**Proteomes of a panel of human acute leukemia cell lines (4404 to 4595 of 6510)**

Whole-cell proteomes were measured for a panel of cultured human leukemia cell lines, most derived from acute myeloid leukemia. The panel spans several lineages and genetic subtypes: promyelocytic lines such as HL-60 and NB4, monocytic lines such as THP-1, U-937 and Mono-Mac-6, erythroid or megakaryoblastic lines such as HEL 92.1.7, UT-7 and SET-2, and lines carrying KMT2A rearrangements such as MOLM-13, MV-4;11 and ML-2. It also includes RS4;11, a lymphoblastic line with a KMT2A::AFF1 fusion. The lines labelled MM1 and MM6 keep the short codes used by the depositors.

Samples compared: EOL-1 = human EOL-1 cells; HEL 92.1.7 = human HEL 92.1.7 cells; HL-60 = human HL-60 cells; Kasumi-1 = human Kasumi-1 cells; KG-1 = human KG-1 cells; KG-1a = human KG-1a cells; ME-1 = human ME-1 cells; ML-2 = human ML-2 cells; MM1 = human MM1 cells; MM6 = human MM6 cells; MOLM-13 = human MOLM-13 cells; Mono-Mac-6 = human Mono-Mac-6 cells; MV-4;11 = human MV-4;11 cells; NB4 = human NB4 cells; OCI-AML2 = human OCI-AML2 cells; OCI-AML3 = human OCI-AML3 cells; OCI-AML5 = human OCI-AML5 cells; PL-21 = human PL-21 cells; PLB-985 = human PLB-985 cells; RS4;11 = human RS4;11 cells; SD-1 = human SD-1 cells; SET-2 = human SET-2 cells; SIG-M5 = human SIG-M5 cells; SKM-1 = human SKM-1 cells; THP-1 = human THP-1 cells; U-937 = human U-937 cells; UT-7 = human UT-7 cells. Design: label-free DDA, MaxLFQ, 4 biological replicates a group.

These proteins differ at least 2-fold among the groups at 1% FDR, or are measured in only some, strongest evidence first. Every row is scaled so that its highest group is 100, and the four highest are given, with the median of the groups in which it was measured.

Gene name	Protein name	Levels
TRA2A	Transformer-2 protein homolog alpha	U-937 (100), EOL-1 (89), OCI-AML3 (75), RS4;11 (74), median of 27 (58)
AP1G1	AP-1 complex subunit gamma-1	SKM-1 (100), SET-2 (98), MV-4;11 (94), THP-1 (93), median of 27 (72)
ABCF1	ATP-binding cassette sub-family F member 1	KG-1 (100), Mono-Mac-6 (97), MM6 (89), UT-7 (89), median of 27 (63)
ZBTB33	Transcriptional regulator Kaiso	MV-4;11 (100), OCI-AML2 (95), MM1 (91), Mono-Mac-6 (79), median of 26 (47)
ZC3H11A	Zinc finger CCCH domain-containing protein 11A	OCI-AML2 (100), SKM-1 (84), THP-1 (79), UT-7 (77), median of 27 (61)
C19orf53	Leydig cell tumor 10 kDa protein homolog	OCI-AML5 (100), KG-1a (90), MV-4;11 (88), U-937 (83), median of 27 (48)
WBP4	WW domain-binding protein 4	SET-2 (100), HEL 92.1.7 (78), PL-21 (76), ML-2 (74), median of 24 (55)
SLC33A1	Acetyl-coenzyme A transporter 1	HL-60 (100), MM1 (80), SIG-M5 (78), UT-7 (75), median of 27 (46)
OTUB1	Ubiquitin thioesterase OTUB1	KG-1a (100), MM1 (92), MM6 (85), SKM-1 (80), median of 27 (64)
PSMD4	26S proteasome non-ATPase regulatory subunit 4	OCI-AML5 (100), HEL 92.1.7 (94), THP-1 (93), OCI-AML2 (90), median of 27 (80)
EDC3	Enhancer of mRNA-decapping protein 3	ML-2 (100), SET-2 (100), HEL 92.1.7 (95), HL-60 (93), median of 27 (69)
CHERP	Calcium homeostasis endoplasmic reticulum protein	SET-2 (100), HEL 92.1.7 (96), UT-7 (93), EOL-1 (90), median of 27 (75)
PODXL	Podocalyxin	SKM-1 (100), OCI-AML5 (73), RS4;11 (69), U-937 (66), median of 9 (27)
MCM4	DNA replication licensing factor MCM4	KG-1 (100), SET-2 (93), MM1 (80), THP-1 (79), median of 27 (61)
NGDN	Neuroguidin	ME-1 (100), KG-1 (91), HEL 92.1.7 (89), PLB-985 (85), median of 27 (62)
NELFCD	Negative elongation factor C/D	HL-60 (100), NB4 (94), MM6 (93), SKM-1 (86), median of 27 (59)
TRA2B	Transformer-2 protein homolog beta	HEL 92.1.7 (100), MV-4;11 (88), MOLM-13 (85), EOL-1 (84), median of 27 (66)
SNU13	NHP2-like protein 1	Kasumi-1 (100), SD-1 (99), PLB-985 (99), HEL 92.1.7 (96), median of 27 (78)
EIF4E2	Eukaryotic translation initiation factor 4E type 2	Mono-Mac-6 (100), MM6 (100), EOL-1 (93), SD-1 (89), median of 27 (77)
SLC25A40	Mitochondrial glutathione transporter SLC25A40	ME-1 (100), KG-1 (96), ML-2 (95), MM1 (94), median of 26 (61)
PISD	Phosphatidylserine decarboxylase proenzyme, mitochondrial	SD-1 (100), SKM-1 (94), SET-2 (92), ME-1 (91), median of 26 (53)
ZMAT2	Zinc finger matrin-type protein 2	PLB-985 (100), SIG-M5 (88), EOL-1 (78), THP-1 (70), median of 27 (55)
UBTF	Nucleolar transcription factor 1	THP-1 (100), KG-1a (95), SET-2 (93), SD-1 (92), median of 27 (69)
SFXN4	Sideroflexin-4	HL-60 (100), KG-1 (86), Kasumi-1 (84), NB4 (77), median of 27 (48)
SREK1IP1	Protein SREK1IP1	OCI-AML2 (100), PLB-985 (70), OCI-AML3 (68), PL-21 (67), median of 23 (50)
ASF1B	Histone chaperone ASF1B	KG-1a (100), THP-1 (98), SD-1 (96), ML-2 (95), median of 27 (64)
HSPA14	Heat shock 70 kDa protein 14	RS4;11 (100), HEL 92.1.7 (99), UT-7 (99), Kasumi-1 (96), median of 27 (73)
PREPL	Prolyl endopeptidase-like	SIG-M5 (100), PL-21 (94), THP-1 (89), HL-60 (81), median of 27 (66)
SKIC8	Superkiller complex protein 8	U-937 (100), ML-2 (85), MM1 (82), ME-1 (81), median of 27 (64)
DHX36	ATP-dependent DNA/RNA helicase DHX36	HL-60 (100), MM1 (86), SET-2 (80), HEL 92.1.7 (78), median of 27 (66)
CSNK1D	Casein kinase I isoform delta	MM6 (100), Mono-Mac-6 (81), THP-1 (75), OCI-AML3 (71), median of 27 (59)
AGO1	Protein argonaute-1	SET-2 (100), ME-1 (76), Mono-Mac-6 (58), MM1 (54), median of 27 (39)
ZMIZ1	Zinc finger MIZ domain-containing protein 1	SKM-1 (100), SD-1 (96), KG-1 (95), Kasumi-1 (92), median of 27 (64)
GOLPH3	Golgi phosphoprotein 3	PLB-985 (100), PL-21 (96), MM6 (83), ML-2 (82), median of 27 (67)
PSMC4	26S proteasome regulatory subunit 6B	SET-2 (100), OCI-AML5 (90), SD-1 (87), U-937 (83), median of 27 (70)
RPS6KA5	Ribosomal protein S6 kinase alpha-5	KG-1a (100), KG-1 (92), OCI-AML3 (81), MOLM-13 (72), median of 18 (35)
COPS4	COP9 signalosome complex subunit 4	EOL-1 (100), PL-21 (91), UT-7 (87), SET-2 (84), median of 27 (74)
EED	Polycomb protein EED	RS4;11 (100), SD-1 (98), KG-1a (88), NB4 (86), median of 27 (69)
SNX20	Sorting nexin-20	KG-1 (100), EOL-1 (70), NB4 (66), MV-4;11 (57), median of 18 (40)
TUBGCP3	Gamma-tubulin complex component 3	SKM-1 (100), Mono-Mac-6 (97), MM6 (92), NB4 (88), median of 27 (68)
CFP	Properdin	ME-1 (100), UT-7 (16), MOLM-13 (6), OCI-AML3 (5)
SEMA4A	Semaphorin-4A	SD-1 (100), ME-1 (70), OCI-AML2 (60), MM1 (57), median of 17 (32)
CD84	SLAM family member 5	KG-1 (100), MM1 (88), SET-2 (70), HEL 92.1.7 (63), median of 13 (53)
CYP20A1	Cytochrome P450 20A1	ML-2 (100), MM1 (84), MOLM-13 (80), SIG-M5 (80), median of 27 (63)
ECM1	Extracellular matrix protein 1	THP-1 (100), Kasumi-1 (92), U-937 (50), HL-60 (28), median of 13 (21)
MED18	Mediator of RNA polymerase II transcription subunit 18	OCI-AML3 (100), MM6 (90), U-937 (89), SD-1 (87), median of 26 (61)
LSM4	U6 snRNA-associated Sm-like protein LSm4	NB4 (100), EOL-1 (98), PL-21 (87), Kasumi-1 (79), median of 27 (68)
NOTCH2	Neurogenic locus notch homolog protein 2	U-937 (100), PL-21 (85), UT-7 (84), HL-60 (69), median of 23 (48)
GTF2H2/GTF2H2C	General transcription factor IIH subunit 2	HL-60 (100), UT-7 (91), U-937 (91), Kasumi-1 (89), median of 27 (60)
PSMC2	26S proteasome regulatory subunit 7	UT-7 (100), HEL 92.1.7 (95), SD-1 (95), MM6 (94), median of 27 (72)
LRRC59	Leucine-rich repeat-containing protein 59	Mono-Mac-6 (100), UT-7 (95), MM6 (94), HEL 92.1.7 (93), median of 27 (66)
RPL28	Large ribosomal subunit protein eL28	SD-1 (100), MOLM-13 (75), EOL-1 (75), HEL 92.1.7 (73), median of 27 (61)
AGO2	Protein argonaute-2	ME-1 (100), MOLM-13 (86), KG-1a (86), SKM-1 (82), median of 27 (64)
KIF5B	Kinesin-1 heavy chain	THP-1 (100), OCI-AML3 (98), SET-2 (92), Kasumi-1 (90), median of 27 (70)
MEAK7	MTOR-associated protein MEAK7	SET-2 (100), HEL 92.1.7 (83), SD-1 (75), RS4;11 (67), median of 22 (48)
GAPDH	Glyceraldehyde-3-phosphate dehydrogenase	PL-21 (100), OCI-AML2 (82), UT-7 (78), SD-1 (70), median of 27 (59)
ORC6	Origin recognition complex subunit 6	NB4 (100), PLB-985 (62), ML-2 (54), KG-1a (53), median of 23 (40)
FAU	Ubiquitin-like FUBI-ribosomal protein eS30 fusion protein	SD-1 (100), EOL-1 (94), PLB-985 (79), HEL 92.1.7 (76), median of 27 (60)
SNRNP70	U1 small nuclear ribonucleoprotein 70 kDa	HEL 92.1.7 (100), SET-2 (90), MV-4;11 (80), KG-1a (79), median of 27 (67)
RBM7	RNA-binding protein 7	Kasumi-1 (100), PLB-985 (96), ML-2 (92), ME-1 (90), median of 27 (56)
SRSF11	Serine/arginine-rich splicing factor 11	HEL 92.1.7 (100), UT-7 (86), OCI-AML5 (82), SET-2 (81), median of 27 (58)
EIF4E	Eukaryotic translation initiation factor 4E	EOL-1 (100), MM6 (93), ME-1 (92), PL-21 (89), median of 27 (67)
GMPS	GMP synthase [glutamine-hydrolyzing]	HEL 92.1.7 (100), OCI-AML2 (97), SET-2 (89), SIG-M5 (88), median of 27 (67)
PRKAA1	5'-AMP-activated protein kinase catalytic subunit alpha-1	UT-7 (100), HEL 92.1.7 (93), OCI-AML5 (91), OCI-AML3 (90), median of 27 (69)
MVB12A	Multivesicular body subunit 12A	HEL 92.1.7 (100), UT-7 (96), SET-2 (94), KG-1a (74), median of 23 (49)
CRNKL1	Crooked neck-like protein 1	THP-1 (100), UT-7 (95), ME-1 (86), HL-60 (85), median of 27 (64)
XRCC1	DNA repair protein XRCC1	THP-1 (100), EOL-1 (100), HEL 92.1.7 (97), MOLM-13 (97), median of 27 (77)
ORC3	Origin recognition complex subunit 3	HL-60 (100), UT-7 (97), Kasumi-1 (89), THP-1 (86), median of 27 (69)
MCM6	DNA replication licensing factor MCM6	KG-1 (100), U-937 (84), THP-1 (80), NB4 (77), median of 27 (63)
METTL17	Ribosome assembly protein METTL17, mitochondrial	HL-60 (100), MOLM-13 (69), OCI-AML2 (59), OCI-AML3 (54), median of 18 (33)
SMARCD2	SWI/SNF-related matrix-associated actin-dependent regulator of chromatin subfamily D member 2	RS4;11 (100), MV-4;11 (81), THP-1 (79), PL-21 (78), median of 27 (61)
LAMTOR5	Ragulator complex protein LAMTOR5	Mono-Mac-6 (100), OCI-AML2 (100), OCI-AML5 (87), NB4 (75), median of 27 (62)
CBX3	Chromobox protein homolog 3	OCI-AML2 (100), SET-2 (93), PL-21 (92), HEL 92.1.7 (81), median of 27 (61)
EXOSC10	Exosome complex component 10	OCI-AML2 (100), OCI-AML5 (97), SKM-1 (97), Kasumi-1 (91), median of 27 (67)
RFC2	Replication factor C subunit 2	HL-60 (100), NB4 (80), ML-2 (78), KG-1a (75), median of 27 (62)
HNRNPDL	Heterogeneous nuclear ribonucleoprotein D-like	KG-1a (100), THP-1 (87), HEL 92.1.7 (84), NB4 (82), median of 27 (65)
TOMM70	Mitochondrial import receptor subunit TOM70	Kasumi-1 (100), KG-1 (97), HL-60 (93), NB4 (87), median of 27 (76)
TMEM209	Transmembrane protein 209	HL-60 (100), MOLM-13 (54), RS4;11 (53), KG-1 (49), median of 27 (41)
TSEN15	tRNA-splicing endonuclease subunit Sen15	U-937 (100), KG-1 (90), KG-1a (73), HEL 92.1.7 (57), median of 19 (43)
PCBP1	Poly(rC)-binding protein 1	OCI-AML2 (100), OCI-AML5 (84), SIG-M5 (80), U-937 (78), median of 27 (61)
EDRF1	Erythroid differentiation-related factor 1	SD-1 (100), HL-60 (48), NB4 (47), ML-2 (42), median of 16 (28)
UBXN1	UBX domain-containing protein 1	MM1 (100), SD-1 (99), SKM-1 (98), PLB-985 (88), median of 27 (70)
KBTBD8	Kelch repeat and BTB domain-containing protein 8	SD-1 (100), OCI-AML5 (53), SKM-1 (48), EOL-1 (40), median of 11 (31)
PTPN11	Tyrosine-protein phosphatase non-receptor type 11	ME-1 (100), SET-2 (99), NB4 (92), HEL 92.1.7 (88), median of 27 (66)
WDR26	WD repeat-containing protein 26	MOLM-13 (100), SET-2 (100), THP-1 (87), KG-1 (84), median of 27 (61)
GLYR1	Cytokine-like nuclear factor N-PAC	ML-2 (100), PL-21 (96), THP-1 (91), MM1 (86), median of 27 (68)
FSAF1	40S small subunit processome assembly factor 1	OCI-AML5 (100), OCI-AML2 (92), SIG-M5 (88), SD-1 (80), median of 27 (53)
ZNF330	Zinc finger protein 330	EOL-1 (100), PL-21 (87), U-937 (85), Mono-Mac-6 (80), median of 27 (62)
CSDE1	Cold shock domain-containing protein E1	THP-1 (100), UT-7 (92), U-937 (88), SD-1 (81), median of 27 (66)
TARBP2	RISC-loading complex subunit TARBP2	SET-2 (100), SIG-M5 (91), MM1 (87), UT-7 (84), median of 27 (61)
THOC1	THO complex subunit 1	UT-7 (100), HL-60 (94), PLB-985 (93), U-937 (91), median of 27 (71)
RAB3GAP1	Rab3 GTPase-activating protein catalytic subunit	MM6 (100), SET-2 (94), THP-1 (92), Mono-Mac-6 (86), median of 27 (67)
GNG7	Guanine nucleotide-binding protein G(I)/G(S)/G(O) subunit gamma-7	OCI-AML5 (100), Kasumi-1 (84), RS4;11 (42), PL-21 (37), median of 13 (28)
PLRG1	Pleiotropic regulator 1	UT-7 (100), HEL 92.1.7 (100), SET-2 (91), OCI-AML3 (88), median of 27 (73)
NAA35	N-alpha-acetyltransferase 35, NatC auxiliary subunit	KG-1a (100), HL-60 (89), RS4;11 (74), MM6 (71), median of 27 (58)
CDK11B/CDK11A	Cyclin-dependent kinase 11B	THP-1 (100), UT-7 (92), SKM-1 (92), PL-21 (91), median of 27 (77)
ENO1	Alpha-enolase	PL-21 (100), HEL 92.1.7 (98), MM1 (96), MOLM-13 (94), median of 27 (69)
EDEM1	ER degradation-enhancing alpha-mannosidase-like protein 1	MM6 (100), THP-1 (74), Mono-Mac-6 (59), HL-60 (47), median of 16 (26)
LEO1	RNA polymerase-associated protein LEO1	HEL 92.1.7 (100), THP-1 (98), U-937 (97), KG-1a (95), median of 27 (79)
EARS2	Nondiscriminating glutamyl-tRNA synthetase EARS2, mitochondrial	HL-60 (100), OCI-AML3 (96), MOLM-13 (88), U-937 (77), median of 27 (56)
CHSY1	Chondroitin sulfate synthase 1	MM6 (100), NB4 (84), Mono-Mac-6 (73), ML-2 (64), median of 20 (41)
ORC2	Origin recognition complex subunit 2	SKM-1 (100), UT-7 (96), HEL 92.1.7 (87), RS4;11 (71), median of 27 (58)
IMP4	U3 small nucleolar ribonucleoprotein protein IMP4	SIG-M5 (100), HEL 92.1.7 (97), U-937 (84), PLB-985 (78), median of 27 (56)
COL18A1	Collagen alpha-1(XVIII) chain	HEL 92.1.7 (100), SET-2 (76), PL-21 (40), MM1 (12), median of 5 (40)
ARAF	Serine/threonine-protein kinase A-Raf	Mono-Mac-6 (100), MM1 (98), MM6 (86), U-937 (84), median of 27 (64)
OBI1	ORC ubiquitin ligase 1	U-937 (100), KG-1 (52), SIG-M5 (47), SET-2 (46), median of 25 (28)
HEATR1	HEAT repeat-containing protein 1	U-937 (100), HL-60 (95), PLB-985 (90), SIG-M5 (89), median of 27 (66)
ARCN1	Coatomer subunit delta	Mono-Mac-6 (100), SD-1 (97), MM6 (88), OCI-AML3 (85), median of 27 (69)
ANKHD1	Ankyrin repeat and KH domain-containing protein 1	PLB-985 (100), SIG-M5 (80), RS4;11 (77), Mono-Mac-6 (77), median of 27 (64)
RPL32	Large ribosomal subunit protein eL32	U-937 (100), SD-1 (93), HEL 92.1.7 (88), OCI-AML3 (85), median of 27 (66)
LSM8	U6 snRNA-associated Sm-like protein LSm8	SD-1 (100), SKM-1 (97), NB4 (96), MM6 (90), median of 27 (61)
XRN2	5'-3' exoribonuclease 2	Kasumi-1 (100), RS4;11 (95), MOLM-13 (91), THP-1 (90), median of 27 (77)
KIF13B	Kinesin-like protein KIF13B	RS4;11 (100), SKM-1 (80), MOLM-13 (70), ML-2 (62), median of 24 (46)
TIMM29	Mitochondrial import inner membrane translocase subunit Tim29	KG-1a (100), UT-7 (80), MM6 (72), KG-1 (67), median of 27 (52)
RPS19	Small ribosomal subunit protein eS19	HEL 92.1.7 (100), SD-1 (94), SIG-M5 (91), UT-7 (90), median of 27 (76)
RAB13	Ras-related protein Rab-13	HEL 92.1.7 (100), THP-1 (94), OCI-AML5 (67), SET-2 (60), median of 17 (41)
AQR	RNA helicase aquarius	THP-1 (100), NB4 (84), SET-2 (83), UT-7 (78), median of 27 (70)
TAX1BP3	Tax1-binding protein 3	OCI-AML3 (100), ML-2 (69), MV-4;11 (31), SIG-M5 (25), median of 12 (20)
EXOC4	Exocyst complex component 4	Kasumi-1 (100), HL-60 (86), Mono-Mac-6 (74), ME-1 (74), median of 27 (59)
THBD	Thrombomodulin	THP-1 (100), SIG-M5 (25), ML-2 (24), OCI-AML3 (21), median of 6 (21)
STAM2	Signal transducing adapter molecule 2	THP-1 (100), SD-1 (89), PL-21 (81), OCI-AML3 (81), median of 27 (65)
UBQLN4	Ubiquilin-4	UT-7 (100), RS4;11 (95), SIG-M5 (94), EOL-1 (91), median of 27 (68)
ANKMY2	Ankyrin repeat and MYND domain-containing protein 2	HEL 92.1.7 (100), SET-2 (94), UT-7 (86), Kasumi-1 (77), median of 26 (46)
RBM26	RNA-binding protein 26	Mono-Mac-6 (100), MM6 (95), SET-2 (93), HEL 92.1.7 (86), median of 27 (67)
IWS1	Protein IWS1 homolog	THP-1 (100), Kasumi-1 (85), NB4 (85), U-937 (82), median of 27 (68)
ARMCX3	Armadillo repeat-containing X-linked protein 3	PL-21 (100), SIG-M5 (98), UT-7 (93), Mono-Mac-6 (91), median of 22 (69)
PGPEP1	Pyroglutamyl-peptidase 1	EOL-1 (100), MV-4;11 (91), HL-60 (84), OCI-AML3 (76), median of 26 (52)
USP19	Ubiquitin carboxyl-terminal hydrolase 19	SIG-M5 (100), OCI-AML3 (98), Mono-Mac-6 (96), OCI-AML2 (96), median of 27 (79)
NCBP2AS2	Protein NCBP2AS2	SKM-1 (100), OCI-AML2 (96), Kasumi-1 (96), OCI-AML5 (90), median of 24 (67)
AATF	Protein AATF	ME-1 (100), PLB-985 (97), KG-1 (92), Kasumi-1 (91), median of 27 (67)
AGTPBP1	Cytosolic carboxypeptidase 1	OCI-AML5 (100), OCI-AML3 (77), PLB-985 (59), MM1 (50), median of 21 (35)
ITGA7	Integrin alpha-7	MM1 (100), THP-1 (38), PL-21 (34), MOLM-13 (22), median of 6 (22)
CCPG1	Cell cycle progression protein 1	U-937 (100), MV-4;11 (64), SIG-M5 (59), OCI-AML3 (40), median of 22 (18)
SNX15	Sorting nexin-15	UT-7 (100), SET-2 (91), SKM-1 (61), NB4 (60), median of 24 (39)
CFL1	Cofilin-1	KG-1a (100), NB4 (97), MM1 (89), HEL 92.1.7 (85), median of 27 (73)
CIAO3	Cytosolic iron-sulfur assembly component 3	SKM-1 (100), KG-1a (98), OCI-AML5 (97), ME-1 (95), median of 25 (55)
TGFBRAP1	Transforming growth factor-beta receptor-associated protein 1	ME-1 (100), KG-1a (50), HL-60 (39), Kasumi-1 (38), median of 24 (24)
SLC38A2	Sodium-coupled neutral amino acid symporter 2	MV-4;11 (100), THP-1 (97), SIG-M5 (97), HL-60 (91), median of 23 (41)
ARID1A	AT-rich interactive domain-containing protein 1A	MV-4;11 (100), RS4;11 (96), MM1 (88), ME-1 (85), median of 27 (75)
MATR3	Matrin-3	HEL 92.1.7 (100), RS4;11 (81), OCI-AML2 (81), SET-2 (79), median of 27 (70)
SEC24C	Protein transport protein Sec24C	MM1 (100), THP-1 (89), Kasumi-1 (85), MV-4;11 (85), median of 27 (68)
RTCB	RNA-splicing ligase RtcB homolog	KG-1 (100), ME-1 (94), HEL 92.1.7 (85), SET-2 (83), median of 27 (69)
QARS1	Glutamine--tRNA ligase	U-937 (100), MM6 (92), SIG-M5 (91), Mono-Mac-6 (87), median of 27 (71)
TRMT10A	tRNA methyltransferase 10 homolog A	THP-1 (100), OCI-AML3 (94), OCI-AML5 (79), PLB-985 (78), median of 25 (45)
CD9	CD9 antigen	RS4;11 (100), HEL 92.1.7 (29), THP-1 (26), NB4 (25), median of 7 (25)
RNF40	E3 ubiquitin-protein ligase BRE1B	THP-1 (100), UT-7 (84), ML-2 (78), OCI-AML3 (75), median of 27 (62)
SP110	Sp110 nuclear body protein	KG-1 (100), SD-1 (61), KG-1a (52), RS4;11 (38), median of 21 (25)
PPP2R1A	Serine/threonine-protein phosphatase 2A 65 kDa regulatory subunit A alpha isoform	RS4;11 (100), SET-2 (87), MM6 (85), Mono-Mac-6 (81), median of 27 (72)
THOC6	THO complex subunit 6	PLB-985 (100), HL-60 (94), HEL 92.1.7 (84), ME-1 (83), median of 27 (66)
CDK5RAP1	Mitochondrial tRNA methylthiotransferase CDK5RAP1	U-937 (100), SKM-1 (58), KG-1 (57), HEL 92.1.7 (54), median of 25 (36)
DCTN1	Dynactin subunit 1	UT-7 (100), Kasumi-1 (99), NB4 (83), HEL 92.1.7 (83), median of 27 (69)
TTC19	Tetratricopeptide repeat protein 19, mitochondrial	ME-1 (100), EOL-1 (94), SKM-1 (94), PLB-985 (90), median of 27 (61)
MCM2	DNA replication licensing factor MCM2	KG-1 (100), U-937 (87), THP-1 (81), NB4 (80), median of 27 (60)
YEATS4	YEATS domain-containing protein 4	RS4;11 (100), THP-1 (70), ME-1 (67), EOL-1 (67), median of 27 (51)
ORAI1	Calcium release-activated calcium channel protein 1	KG-1a (100), ME-1 (68), NB4 (67), EOL-1 (46), median of 19 (27)
BRCA1	Breast cancer type 1 susceptibility protein	THP-1 (100), ML-2 (92), RS4;11 (74), OCI-AML3 (57), median of 21 (43)
ADH5	Alcohol dehydrogenase class-3	Kasumi-1 (100), EOL-1 (97), SET-2 (85), Mono-Mac-6 (79), median of 27 (62)
COMMD3	COMM domain-containing protein 3	SD-1 (100), EOL-1 (78), SKM-1 (75), SET-2 (69), median of 24 (47)
PKMYT1	Membrane-associated tyrosine- and threonine-specific cdc2-inhibitory kinase	UT-7 (100), HL-60 (96), SKM-1 (92), KG-1 (91), median of 21 (53)
YWHAG	14-3-3 protein gamma	SET-2 (100), PL-21 (97), RS4;11 (94), NB4 (94), median of 27 (62)
LRCH1	Leucine-rich repeat and calponin homology domain-containing protein 1	MOLM-13 (100), HL-60 (93), THP-1 (90), PLB-985 (89), median of 25 (73)
RUVBL2	RuvB-like 2	SIG-M5 (100), MV-4;11 (93), HEL 92.1.7 (93), U-937 (81), median of 27 (72)
UBE4B	Ubiquitin conjugation factor E4 B	SET-2 (100), HEL 92.1.7 (82), SKM-1 (75), KG-1 (69), median of 27 (55)
ZC3H7A	Zinc finger CCCH domain-containing protein 7A	SD-1 (100), MM6 (89), THP-1 (83), PLB-985 (83), median of 27 (66)
MEN1	Menin	Kasumi-1 (100), SKM-1 (77), KG-1a (73), ME-1 (66), median of 26 (54)
PRMT5	Protein arginine N-methyltransferase 5	SIG-M5 (100), RS4;11 (89), HL-60 (82), UT-7 (82), median of 27 (69)
PITPNB	Phosphatidylinositol transfer protein beta isoform	SD-1 (100), RS4;11 (98), SKM-1 (97), ME-1 (94), median of 27 (73)
RBM25	RNA-binding protein 25	OCI-AML3 (100), KG-1a (99), Mono-Mac-6 (96), Kasumi-1 (94), median of 27 (83)
RPS11	Small ribosomal subunit protein uS17	OCI-AML2 (100), SD-1 (94), SIG-M5 (93), EOL-1 (92), median of 27 (78)
USP25	Ubiquitin carboxyl-terminal hydrolase 25	MM6 (100), UT-7 (92), RS4;11 (88), SET-2 (86), median of 26 (57)
ZC3H14	Zinc finger CCCH domain-containing protein 14	PLB-985 (100), KG-1a (97), SIG-M5 (94), U-937 (94), median of 27 (75)
UFSP2	Ufm1-specific protease 2	HL-60 (100), SKM-1 (90), MM1 (87), SIG-M5 (85), median of 27 (59)
RARS2	Probable arginine--tRNA ligase, mitochondrial	HL-60 (100), THP-1 (94), MM6 (93), MOLM-13 (78), median of 27 (51)
EYA3	Protein phosphatase EYA3	UT-7 (100), NB4 (85), Mono-Mac-6 (80), HL-60 (79), median of 26 (49)
VPS50	Syndetin	SET-2 (100), UT-7 (73), RS4;11 (68), HEL 92.1.7 (48), median of 27 (34)
ATP23	Mitochondrial inner membrane protease ATP23 homolog	SIG-M5 (100), MOLM-13 (79), HL-60 (76), MM1 (72), median of 16 (38)
PPIG	Peptidyl-prolyl cis-trans isomerase G	U-937 (100), ME-1 (96), THP-1 (94), NB4 (83), median of 27 (66)
SRRM1	Serine/arginine repetitive matrix protein 1	OCI-AML2 (100), EOL-1 (96), OCI-AML5 (94), THP-1 (93), median of 27 (77)
PDE6D	Retinal rod rhodopsin-sensitive cGMP 3',5'-cyclic phosphodiesterase subunit delta	PL-21 (100), U-937 (82), SD-1 (81), THP-1 (76), median of 23 (56)
SEC23IP	SEC23-interacting protein	OCI-AML3 (100), THP-1 (100), Kasumi-1 (99), RS4;11 (93), median of 27 (86)
EPRS1	Bifunctional glutamate/proline--tRNA ligase	OCI-AML2 (100), U-937 (83), SIG-M5 (81), SKM-1 (77), median of 27 (61)
ABCF3	ATP-binding cassette sub-family F member 3	UT-7 (100), HL-60 (98), KG-1 (86), SD-1 (83), median of 27 (65)
PURA	Transcriptional activator protein Pur-alpha	ME-1 (100), SD-1 (98), MM1 (88), SKM-1 (87), median of 25 (60)
BPTF	Nucleosome-remodeling factor subunit BPTF	RS4;11 (100), THP-1 (100), Kasumi-1 (93), OCI-AML3 (90), median of 27 (65)
RPAP3	RNA polymerase II-associated protein 3	HEL 92.1.7 (100), NB4 (93), SET-2 (90), ME-1 (87), median of 27 (71)
ELOC	Elongin-C	Mono-Mac-6 (100), PLB-985 (93), THP-1 (90), PL-21 (79), median of 27 (71)
PTDSS2	Phosphatidylserine synthase 2	HL-60 (100), KG-1 (36), Kasumi-1 (33), PLB-985 (31), median of 9 (23)
ANP32B	Acidic leucine-rich nuclear phosphoprotein 32 family member B	UT-7 (100), OCI-AML5 (90), PLB-985 (83), RS4;11 (81), median of 27 (66)
SNX1	Sorting nexin-1	SET-2 (100), KG-1a (95), UT-7 (90), PL-21 (86), median of 27 (72)
PHF10	PHD finger protein 10	THP-1 (100), MM6 (99), OCI-AML3 (91), HEL 92.1.7 (72), median of 26 (53)
ARIH1	E3 ubiquitin-protein ligase ARIH1	U-937 (100), EOL-1 (66), UT-7 (64), MM6 (62), median of 27 (49)
CEP41	Centrosomal protein of 41 kDa	RS4;11 (100), NB4 (99), KG-1 (70), MV-4;11 (62), median of 25 (44)